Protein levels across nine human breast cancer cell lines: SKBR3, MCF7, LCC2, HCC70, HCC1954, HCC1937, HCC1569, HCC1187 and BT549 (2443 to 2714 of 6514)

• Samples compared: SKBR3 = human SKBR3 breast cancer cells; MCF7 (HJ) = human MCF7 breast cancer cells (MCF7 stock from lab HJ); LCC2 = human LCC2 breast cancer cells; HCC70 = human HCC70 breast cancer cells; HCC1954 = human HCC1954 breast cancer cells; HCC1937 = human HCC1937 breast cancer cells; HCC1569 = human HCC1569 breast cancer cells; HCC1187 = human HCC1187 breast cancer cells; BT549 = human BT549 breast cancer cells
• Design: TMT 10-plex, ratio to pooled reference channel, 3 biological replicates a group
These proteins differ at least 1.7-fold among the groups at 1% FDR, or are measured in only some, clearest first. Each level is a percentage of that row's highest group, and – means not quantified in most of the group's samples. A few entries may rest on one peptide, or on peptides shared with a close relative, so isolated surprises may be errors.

Gene,Description,SKBR3,MCF7 (HJ),LCC2,HCC70,HCC1954,HCC1937,HCC1569,HCC1187,BT549
USP8,Ubiquitin carboxyl-terminal hydrolase 8,59,100,84,50,50,49,44,48,43
NIPBL,Nipped-B-like protein,72,76,46,100,73,74,42,78,65
COL9A2,Collagen alpha-2(IX) chain,100,33,58,62,27,41,37,34,18
GANC,Neutral alpha-glucosidase C,40,29,32,75,52,43,100,45,43
PTPRA,Receptor-type tyrosine-protein phosphatase alpha,55,56,40,69,63,63,86,100,65
ADK,Adenosine kinase,100,64,48,58,46,49,41,52,42
FRS2,Fibroblast growth factor receptor substrate 2,41,53,100,34,38,36,32,37,38
VAT1,Synaptic vesicle membrane protein VAT-1 homolog,54,66,44,83,89,94,59,100,99
ODAM,Odontogenic ameloblast-associated protein,30,27,28,28,28,31,29,100,34
QKI,KH domain-containing RNA-binding protein QKI,63,55,42,50,61,61,76,78,100
GINS2,DNA replication complex GINS protein PSF2,39,65,70,40,100,81,70,55,58
NFX1,Transcriptional repressor NF-X1,78,43,42,80,48,55,64,47,100
GGT5,Glutathione hydrolase 5 proenzyme,62,18,30,38,59,31,27,100,26
MAML2,Mastermind-like protein 2,30,29,23,51,67,48,100,51,67
LARP6,La-related protein 6,33,28,26,42,31,57,100,27,80
RALGAPA1,Ral GTPase-activating protein subunit alpha-1,100,61,94,55,56,46,44,56,44
ENTPD6,Ectonucleoside triphosphate diphosphohydrolase 6,74,58,51,41,34,47,100,54,63
MTUS1,Microtubule-associated tumor suppressor 1,49,86,58,69,100,56,35,41,33
LRBA,Lipopolysaccharide-responsive and beige-like anchor protein,100,59,79,59,54,59,44,69,40
IBA57,"Iron-sulfur cluster assembly factor IBA57, mitochondrial",100,48,65,47,55,71,63,51,39
ADPGK,ADP-dependent glucokinase,36,60,43,40,46,46,100,50,59
IL13RA1,Interleukin-13 receptor subunit alpha-1,35,50,31,46,55,36,53,33,100
CREB3L4,Cyclic AMP-responsive element-binding protein 3-like protein 4,96,33,100,36,30,21,27,19,19
NUDT5,ADP-sugar pyrophosphatase,42,53,51,100,53,64,52,85,54
IRX5,Iroquois-class homeodomain protein IRX-5,44,24,76,60,46,30,59,100,32
TUBB4B,Tubulin beta-4B chain,63,100,62,51,64,57,52,41,50
SMS,Spermine synthase,57,70,68,66,100,53,47,43,85
KBTBD7,Kelch repeat and BTB domain-containing protein 7,41,40,100,27,33,26,31,31,38
ZKSCAN1,Zinc finger protein with KRAB and SCAN domains 1,100,67,66,65,41,36,65,79,33
ACP3,Prostatic acid phosphatase,44,72,78,100,59,45,49,34,30
ISCA2,"Iron-sulfur cluster assembly 2 homolog, mitochondrial",73,89,100,36,52,51,44,51,50
TMBIM6,Bax inhibitor 1,57,100,68,94,52,52,44,38,36
CHSY1,Chondroitin sulfate synthase 1,47,69,60,42,45,33,53,100,88
AACS,Acetoacetyl-CoA synthetase,90,70,63,100,58,65,55,59,38
TUBD1,Tubulin delta chain,40,100,77,55,50,50,40,44,38
HSPA9,"Stress-70 protein, mitochondrial",100,64,62,43,57,68,80,45,91
PREPL,Prolyl endopeptidase-like,62,51,100,41,43,57,57,38,58
GOLGA7,Golgin subfamily A member 7,35,35,39,33,64,61,48,69,100
BRD9,Bromodomain-containing protein 9,40,43,40,54,100,47,52,50,42
SSX2IP,Afadin- and alpha-actinin-binding protein,42,41,45,61,48,58,35,53,100
CCDC82,Coiled-coil domain-containing protein 82,40,37,33,82,87,70,100,70,83
MEST,Mesoderm-specific transcript homolog protein,54,41,43,27,45,46,31,100,67
C17orf75,Protein Njmu-R1,63,82,100,83,86,89,54,43,58
SLC12A9,Solute carrier family 12 member 9,100,59,63,57,50,37,51,61,69
MCC,Colorectal mutant cancer protein,31,44,44,70,49,100,47,69,34
SMTN,Smoothelin,42,47,66,55,100,53,95,49,98
REPIN1,DNA-binding protein REPIN1,79,43,39,81,46,36,100,79,65
RAB2A,Ras-related protein Rab-2A,63,49,43,74,57,65,100,57,94
SPIRE1,Protein spire homolog 1,84,71,69,79,54,65,65,37,100
MELK,Maternal embryonic leucine zipper kinase,46,41,42,100,56,54,44,55,66
RPS6KA1,Ribosomal protein S6 kinase alpha-1,70,43,56,100,63,52,52,46,43
SUMF1,Formylglycine-generating enzyme,50,40,54,86,65,100,80,67,95
ABHD12,Lysophosphatidylserine lipase ABHD12,97,71,52,66,41,57,100,49,62
TMEM231,Transmembrane protein 231,27,56,68,30,27,38,47,23,100
CDC123,Translation initiation factor eIF2 assembly protein,51,39,62,77,75,58,73,98,100
PTGS1,Prostaglandin G/H synthase 1,44,32,35,77,33,100,38,37,31
CHPT1,Cholinephosphotransferase 1,48,48,64,29,31,27,100,20,31
SPAG1,Sperm-associated antigen 1,47,60,62,89,96,100,41,57,56
COL6A2,Collagen alpha-2(VI) chain,23,29,25,23,23,65,100,27,60
REEP5,Receptor expression-enhancing protein 5,98,66,71,73,100,51,54,45,44
ACOT8,Acyl-coenzyme A thioesterase 8,100,48,45,57,43,60,61,36,54
PHPT1,14 kDa phosphohistidine phosphatase,81,100,55,55,43,51,79,64,48
SHROOM1,Protein Shroom1,31,50,37,83,73,74,100,39,56
ALAS1,"5-aminolevulinate synthase, non-specific, mitochondrial",43,39,48,36,42,70,48,47,100
LRATD2,Protein LRATD2,55,63,100,58,72,60,36,41,34
PCBD1,Pterin-4-alpha-carbinolamine dehydratase,100,62,58,61,42,49,60,38,49
SKP2,S-phase kinase-associated protein 2,53,40,48,74,67,89,59,100,58
TC2N,Tandem C2 domains nuclear protein,86,57,72,88,51,44,34,100,37
VWA1,von Willebrand factor A domain-containing protein 1,65,59,42,74,100,52,73,66,32
DAGLB,Diacylglycerol lipase-beta,57,61,43,51,45,38,36,60,100
ZFYVE9,Zinc finger FYVE domain-containing protein 9,96,63,66,35,82,67,99,100,79
RBBP8,DNA endonuclease RBBP8,35,34,47,54,44,100,35,43,56
PUS10,tRNA pseudouridine synthase Pus10,79,43,44,67,62,50,100,40,36
LDB1,LIM domain-binding protein 1,59,69,61,68,46,36,84,100,50
EXOG,"Nuclease EXOG, mitochondrial",46,45,51,49,69,42,40,51,100
CXXC5,CXXC-type zinc finger protein 5,78,100,40,48,30,39,43,30,34
CCDC134,Coiled-coil domain-containing protein 134,46,44,41,77,43,69,100,48,69
KLHL36,Kelch-like protein 36,40,74,48,100,55,63,46,71,42
SEMA4D,Semaphorin-4D,52,80,73,56,58,67,53,100,31
HLA-C,"HLA class I histocompatibility antigen, C alpha chain",29,34,39,88,60,61,68,100,63
NAE1,NEDD8-activating enzyme E1 regulatory subunit,76,52,44,93,99,100,73,95,81
NF2,Merlin,54,50,41,57,81,76,70,50,100
TMBIM1,Protein lifeguard 3,61,21,19,76,69,61,64,43,100
GBE1,"1,4-alpha-glucan-branching enzyme",65,67,53,55,59,72,85,43,100
GAA,Lysosomal alpha-glucosidase,50,96,98,78,50,56,100,55,39
RAB43,Ras-related protein Rab-43,36,40,36,82,57,62,100,46,50
CDC37L1,Hsp90 co-chaperone Cdc37-like 1,34,42,40,54,100,45,44,38,46
GSTM2,Glutathione S-transferase Mu 2,16,11,11,11,8,10,13,15,100
CLCN5,H(+)/Cl(-) exchange transporter 5,46,36,51,34,56,70,48,42,100
MTMR10,Myotubularin-related protein 10,100,50,61,43,53,49,49,45,39
CDK6,Cyclin-dependent kinase 6,56,50,36,48,56,88,50,100,87
TTC39C,Tetratricopeptide repeat protein 39C,56,39,50,59,58,44,34,100,52
TAOK3,Serine/threonine-protein kinase TAO3,50,79,58,71,56,100,89,44,51
GRIP1,Glutamate receptor-interacting protein 1,64,61,84,56,53,41,46,100,43
TCEAL3,Transcription elongation factor A protein-like 3,28,100,63,29,28,24,31,36,45
LPIN3,Phosphatidate phosphatase LPIN3,53,94,100,52,44,50,79,37,41
EMC2,ER membrane protein complex subunit 2,42,87,82,70,100,90,68,71,95
BLNK,B-cell linker protein,68,33,37,43,29,21,28,100,24
CNPY4,Protein canopy homolog 4,51,41,58,39,29,30,42,36,100
SIPA1L1,Signal-induced proliferation-associated 1-like protein 1,59,100,65,62,57,61,41,59,51
STAT6,Signal transducer and activator of transcription 6,70,38,97,84,44,77,71,100,59
ERF,ETS domain-containing transcription factor ERF,54,80,79,75,64,47,89,39,100
GLMN,Glomulin,68,41,45,96,48,100,41,61,69
CCDC50,Coiled-coil domain-containing protein 50,52,45,41,70,71,100,47,49,77
TRIM47,E3 ubiquitin-protein ligase TRIM47,100,32,38,75,57,56,65,37,46
RCOR3,REST corepressor 3,78,51,52,65,57,45,94,100,42
VDAC2,Non-selective voltage-gated ion channel VDAC2,100,45,52,46,54,44,56,70,44
SMIM19,Small integral membrane protein 19,30,48,60,29,65,68,75,82,100
POMK,Protein O-mannose kinase,38,39,40,37,100,71,73,75,80
RAD51C,DNA repair protein RAD51 homolog 3,37,86,100,59,85,59,47,49,49
PITRM1,"Presequence protease, mitochondrial",43,74,49,100,78,54,63,71,63
KANSL1,KAT8 regulatory NSL complex subunit 1,100,53,83,45,51,24,86,71,44
AUH,"Methylglutaconyl-CoA hydratase, mitochondrial",100,40,37,65,54,33,40,32,38
SLC27A4,Long-chain fatty acid transport protein 4,100,59,60,43,63,48,43,54,49
CLCN7,H(+)/Cl(-) exchange transporter 7,60,43,46,48,38,55,57,49,100
AMPD2,AMP deaminase 2,78,69,79,100,67,69,79,40,93
HENMT1,Small RNA 2'-O-methyltransferase,37,75,100,73,43,86,58,34,59
TMEM184A,Transmembrane protein 184A,97,55,41,100,42,73,37,38,25
FNDC3A,Fibronectin type-III domain-containing protein 3A,81,67,63,88,54,69,43,100,88
FKBP14,Peptidyl-prolyl cis-trans isomerase FKBP14,42,34,36,87,53,58,38,62,100
SEPTIN4,Septin-4,21,24,18,21,16,20,100,24,19
GBP3,Guanylate-binding protein 3,31,28,25,100,43,65,40,32,30
N4BP3,NEDD4-binding protein 3,100,73,95,41,44,54,32,50,34
ANKZF1,tRNA endonuclease ANKZF1,66,60,100,50,66,37,67,66,51
CARD10,Caspase recruitment domain-containing protein 10,51,41,40,65,85,100,62,45,71
ENPP1,Ectonucleotide pyrophosphatase/phosphodiesterase family member 1,50,100,45,44,32,30,89,35,71
PPP3CC,Serine/threonine-protein phosphatase 2B catalytic subunit gamma isoform,35,44,42,30,40,36,37,100,58
SMARCE1,SWI/SNF-related matrix-associated actin-dependent regulator of chromatin subfamily E member 1,98,88,87,94,83,71,87,100,41
ZNF346,Zinc finger protein 346,47,64,53,39,100,61,46,43,48
COIL,Coilin,41,100,75,56,58,55,55,40,47
IPO4,Importin-4,70,74,100,55,67,67,43,43,57
DOCK1,Dedicator of cytokinesis protein 1,92,42,45,80,43,70,100,58,55
MSANTD2,Myb/SANT-like DNA-binding domain-containing protein 2,58,38,34,37,28,46,52,100,74
PRUNE1,Exopolyphosphatase PRUNE1,59,81,83,65,46,42,64,100,40
RBMS1,"RNA-binding motif, single-stranded-interacting protein 1",51,44,46,80,100,100,66,95,56
LXN,Latexin,31,100,74,69,32,61,30,31,29
DNTTIP1,Deoxynucleotidyltransferase terminal-interacting protein 1,86,100,86,75,71,58,71,35,66
TSPAN1,Tetraspanin-1,18,18,14,100,36,28,24,25,29
PKMYT1,Membrane-associated tyrosine- and threonine-specific cdc2-inhibitory kinase,47,61,73,75,100,59,52,41,48
RAPGEF2,Rap guanine nucleotide exchange factor 2,28,37,36,43,46,43,100,39,42
TAPBP,Tapasin,32,31,37,80,61,52,53,100,57
MEF2D,Myocyte-specific enhancer factor 2D,100,34,37,54,60,42,88,45,44
HEXA,Beta-hexosaminidase subunit alpha,90,93,63,68,56,60,100,45,43
ZNF280C,Zinc finger protein 280C,40,82,98,50,64,69,52,100,87
ANKRD44,Serine/threonine-protein phosphatase 6 regulatory ankyrin repeat subunit B,63,84,67,100,44,60,80,39,68
NT5C,"5'(3')-deoxyribonucleotidase, cytosolic type",100,93,91,63,53,45,46,33,47
TMEM69,Transmembrane protein 69,100,25,43,49,33,42,44,65,77
PHKG2,"Phosphorylase b kinase gamma catalytic chain, liver/testis isoform",100,64,63,80,57,63,51,53,42
NANS,N-acetylneuraminate-9-phosphate synthase,92,100,71,64,59,89,46,45,51
DNAJC6,Auxilin,100,36,48,32,33,41,24,42,29
SNX5,Sorting nexin-5,73,84,61,51,44,48,100,51,44
CAD,Multifunctional protein CAD,43,54,62,49,49,53,100,44,45
PIEZO1,Piezo-type mechanosensitive ion channel component 1,51,100,65,92,68,82,42,69,56
SLC6A8,Sodium- and chloride-dependent creatine transporter 1,68,28,30,35,32,29,59,61,100
TBL2,Transducin beta-like protein 2,100,49,53,45,56,43,78,60,57
SKA3,Spindle and kinetochore-associated protein 3,37,55,62,53,87,57,48,79,100
SMARCA2,SWI/SNF-related matrix-associated actin-dependent regulator of chromatin subfamily A member 2,40,53,54,100,84,52,81,54,43
PASK,PAS domain-containing serine/threonine-protein kinase,46,76,100,58,47,38,55,62,73
CDC34,Ubiquitin-conjugating enzyme E2 R1,78,60,100,44,70,51,43,83,68
SQOR,"Sulfide:quinone oxidoreductase, mitochondrial",56,40,42,97,100,96,39,53,47
CYB5R1,NADH-cytochrome b5 reductase 1,100,54,48,77,55,59,53,39,49
WDR54,WD repeat-containing protein 54,52,80,100,47,55,43,38,33,81
CTBS,Di-N-acetylchitobiase,38,49,35,100,33,54,41,32,28
PDK2,"[Pyruvate dehydrogenase (acetyl-transferring)] kinase isozyme 2, mitochondrial",55,97,79,59,40,88,100,66,51
TRIP10,Cdc42-interacting protein 4,48,45,50,79,94,100,82,67,67
TDRKH,Tudor and KH domain-containing protein,38,96,50,100,56,37,75,54,54
PRDX4,Peroxiredoxin-4,69,58,64,66,59,55,100,42,88
RBM3,"RNA binding motif (RNP1, RRM) protein 3",63,54,100,36,51,58,58,73,76
GALNT11,Polypeptide N-acetylgalactosaminyltransferase 11,30,41,29,47,40,36,100,35,52
SGTB,Small glutamine-rich tetratricopeptide repeat-containing protein beta,35,35,37,35,45,49,69,63,100
GNAS,GNAS complex locus,100,61,46,46,54,43,60,45,51
PABPC4,Polyadenylate-binding protein 4,52,43,45,60,70,65,63,100,58
CBR4,3-oxoacyl-[acyl-carrier-protein] reductase,71,72,81,42,58,100,40,47,32
GALNT14,Polypeptide N-acetylgalactosaminyltransferase 14,22,21,100,50,46,22,27,39,32
MRC2,C-type mannose receptor 2,24,39,29,32,28,34,70,65,100
USP18,Ubl carboxyl-terminal hydrolase 18,36,29,77,98,39,53,27,84,100
CA12,Carbonic anhydrase 12,55,91,100,43,40,34,36,34,35
MME,Neprilysin,28,25,24,52,25,54,31,64,100
DNPEP,Aspartyl aminopeptidase,63,95,100,55,52,45,56,55,40
RALB,Ras-related protein Ral-B,100,72,46,64,88,54,78,37,51
ABCA5,Cholesterol transporter ABCA5,56,56,27,24,30,45,37,43,100
TMEM63C,Osmosensitive cation channel TMEM63C,100,28,40,58,49,28,39,31,31
FCSK,L-fucose kinase,57,82,63,100,50,49,39,38,36
MRNIP,MRN complex-interacting protein,48,100,91,40,51,64,60,63,36
PLS1,Plastin-1,49,72,63,99,100,96,41,46,44
TPP2,Tripeptidyl-peptidase 2,88,47,46,59,58,73,48,100,93
DCK,Deoxycytidine kinase,80,69,82,68,100,42,66,67,72
SDHAF3,"Succinate dehydrogenase assembly factor 3, mitochondrial",100,26,32,53,72,61,49,69,65
LIG4,DNA ligase 4,65,41,48,55,39,59,39,70,100
PXMP4,Peroxisomal membrane protein 4,100,33,61,27,27,28,28,24,33
TMEM64,Transmembrane protein 64,35,100,62,37,34,30,36,32,38
SLC4A2,Anion exchange protein 2,60,39,44,60,85,50,43,70,100
LDAF1,Lipid droplet assembly factor 1,46,58,61,66,47,32,38,100,35
ERAL1,"GTPase Era, mitochondrial",100,53,55,42,60,67,52,47,39
BCCIP,BRCA2 and CDKN1A-interacting protein,80,48,60,46,68,100,62,59,43
NUDT4,Diphosphoinositol polyphosphate phosphohydrolase 2,100,59,80,44,64,50,51,34,44
TMEM67,Meckelin,31,57,55,55,56,61,67,37,100
CAPN1,Calpain-1 catalytic subunit,69,81,60,82,100,80,51,85,44
MKI67,Proliferation marker protein Ki-67,42,57,53,54,64,100,59,62,50
SHMT1,"Serine hydroxymethyltransferase, cytosolic",45,100,55,48,44,58,43,38,39
RNF14,E3 ubiquitin-protein ligase RNF14,100,49,51,40,57,44,54,53,61
PSIP1,PC4 and SFRS1-interacting protein,46,59,46,97,87,59,74,65,100
TACO1,Translational activator of cytochrome c oxidase 1,90,100,81,55,70,57,61,43,48
SHC1,SHC-transforming protein 1,63,58,43,65,46,52,86,57,100
TBC1D13,TBC1 domain family member 13,97,67,42,48,46,48,55,79,100
SPRYD4,SPRY domain-containing protein 4,100,65,79,76,57,60,47,37,60
BCL2L12,Bcl-2-like protein 12,56,64,42,37,100,71,38,66,67
PRCP,Lysosomal Pro-X carboxypeptidase,60,51,53,36,43,35,100,31,56
ETV6,Transcription factor ETV6,38,38,36,100,58,64,77,51,46
LAMA5,Laminin subunit alpha-5,49,43,40,56,50,60,100,42,53
SH3BP2,SH3 domain-binding protein 2,68,90,53,100,51,50,60,65,36
CHORDC1,Cysteine and histidine-rich domain-containing protein 1,59,44,48,47,100,93,77,56,65
SERINC3,Serine incorporator 3,48,37,40,46,43,38,52,28,100
BCL2L1,Bcl-2-like protein 1,52,46,64,41,51,100,35,37,51
ESRRA,Steroid hormone receptor ERR1,87,52,56,57,91,63,100,64,37
RAB22A,Ras-related protein Rab-22A,100,98,73,51,73,53,57,45,61
CD46,Membrane cofactor protein,78,48,45,100,84,68,51,60,63
CHML,Rab proteins geranylgeranyltransferase component A 2,47,38,47,45,100,91,43,57,69
OTX1,Homeobox protein OTX1,23,34,43,76,38,39,66,60,100
MARS2,"Methionine--tRNA ligase, mitochondrial",58,65,71,47,52,100,52,46,35
MYCBP2,E3 ubiquitin-protein ligase MYCBP2,100,49,44,71,50,82,67,56,58
RHOG,Rho-related GTP-binding protein RhoG,100,40,58,48,57,43,54,54,88
SARM1,sterile alpha and TIR motif containing 1,27,36,22,22,23,25,50,27,100
BCL11B,B-cell lymphoma/leukemia 11B,29,37,100,57,49,36,23,31,25
ARHGEF2,Rho guanine nucleotide exchange factor 2,62,44,53,80,80,79,84,77,100
TBL1XR1,F-box-like/WD repeat-containing protein TBL1XR1,58,46,46,92,73,78,100,79,49
HLA-A,"HLA class I histocompatibility antigen, A alpha chain",22,31,26,49,30,80,53,100,68
ACSF3,"Malonate--CoA ligase ACSF3, mitochondrial",37,100,99,77,61,73,53,45,61
GOLPH3,Golgi phosphoprotein 3,99,64,44,100,64,71,57,58,63
LRCH1,Leucine-rich repeat and calponin homology domain-containing protein 1,42,77,100,60,62,39,44,52,65
PNP,Purine nucleoside phosphorylase,100,58,69,69,88,72,42,71,58
TRAM1,Translocating chain-associated membrane protein 1,62,48,39,54,74,63,96,63,100
MTCL1,Microtubule cross-linking factor 1,46,43,39,37,89,52,49,39,100
KIF21A,Kinesin-like protein KIF21A,99,100,89,47,66,56,84,72,44
PLPP1,Phospholipid phosphatase 1,38,45,25,53,24,43,82,31,100
ABCC5,ATP-binding cassette sub-family C member 5,100,56,95,73,67,84,68,43,57
RAB11FIP5,Rab11 family-interacting protein 5,82,38,52,100,91,90,84,49,68
ATOX1,Copper transport protein ATOX1,100,65,51,44,40,47,52,47,55
ATF3,Cyclic AMP-dependent transcription factor ATF-3,47,39,34,80,100,43,50,89,55
CCDC14,Coiled-coil domain-containing protein 14,39,46,86,53,57,60,100,49,58
FASTKD5,"FAST kinase domain-containing protein 5, mitochondrial",100,44,55,44,72,56,68,68,66
GPI,Glucose-6-phosphate isomerase,100,72,79,61,63,53,45,71,44
STXBP4,Syntaxin-binding protein 4,35,100,76,48,57,48,41,42,42
IL1B,Interleukin-1 beta,21,22,21,19,22,43,21,27,100
TIFA,TRAF-interacting protein with FHA domain-containing protein A,72,54,37,63,51,57,100,100,53
RIT1,GTP-binding protein Rit1,46,41,34,99,100,48,58,73,66
RTF2,Replication termination factor 2,100,97,86,60,83,61,76,45,48
GLUD2,"Glutamate dehydrogenase 2, mitochondrial",100,67,82,31,32,30,27,74,34
TRMU,Mitochondrial tRNA-specific 2-thiouridylase 1,100,39,74,43,61,51,81,48,49
DNAJC16,DnaJ homolog subfamily C member 16,59,50,43,86,68,61,58,84,100
DHRS7,Dehydrogenase/reductase SDR family member 7,69,71,59,100,68,53,48,58,42
NSMAF,Protein FAN,53,80,78,38,79,76,73,78,100
C1QTNF6,Complement C1q tumor necrosis factor-related protein 6,32,32,29,43,70,100,37,31,31
KAT6A,Histone acetyltransferase KAT6A,56,60,77,41,100,71,96,88,96
F13A1,Coagulation factor XIII A chain,38,25,28,28,51,86,100,53,85
PXDC1,PX domain-containing protein 1,95,31,39,66,84,48,60,100,91
C8orf76,Uncharacterized protein C8orf76,100,43,48,37,44,37,37,25,35
STK10,Serine/threonine-protein kinase 10,64,66,66,53,80,100,64,42,73
RBPMS,RNA-binding protein with multiple splicing,40,100,49,50,54,45,40,30,32
TLCD2,TLC domain-containing protein 2,39,41,33,46,24,100,79,28,52
CLU,Clusterin,100,76,75,56,36,43,42,38,93
L1CAM,Neural cell adhesion molecule L1,53,58,78,37,54,48,44,100,45
ARHGEF37,Rho guanine nucleotide exchange factor 37,49,53,33,74,56,100,56,84,45
OSBPL6,Oxysterol-binding protein-related protein 6,51,40,48,89,39,43,92,100,97
KDM5C,Lysine-specific demethylase 5C,70,47,58,38,56,42,52,100,51
RAB3IL1,Guanine nucleotide exchange factor for Rab-3A,46,53,39,40,53,45,100,72,93
ZNF592,Zinc finger protein 592,59,75,67,63,57,44,100,57,45
GALNT7,N-acetylgalactosaminyltransferase 7,68,68,59,100,65,96,42,45,55
STRBP,Spermatid perinuclear RNA-binding protein,71,100,64,63,60,56,43,83,45
STRADA,STE20-related kinase adapter protein alpha,49,100,75,47,53,41,31,63,59
YARS1,"Tyrosine--tRNA ligase, cytoplasmic",59,57,46,99,62,63,98,100,86
KHK,Ketohexokinase,64,60,100,42,68,45,34,35,37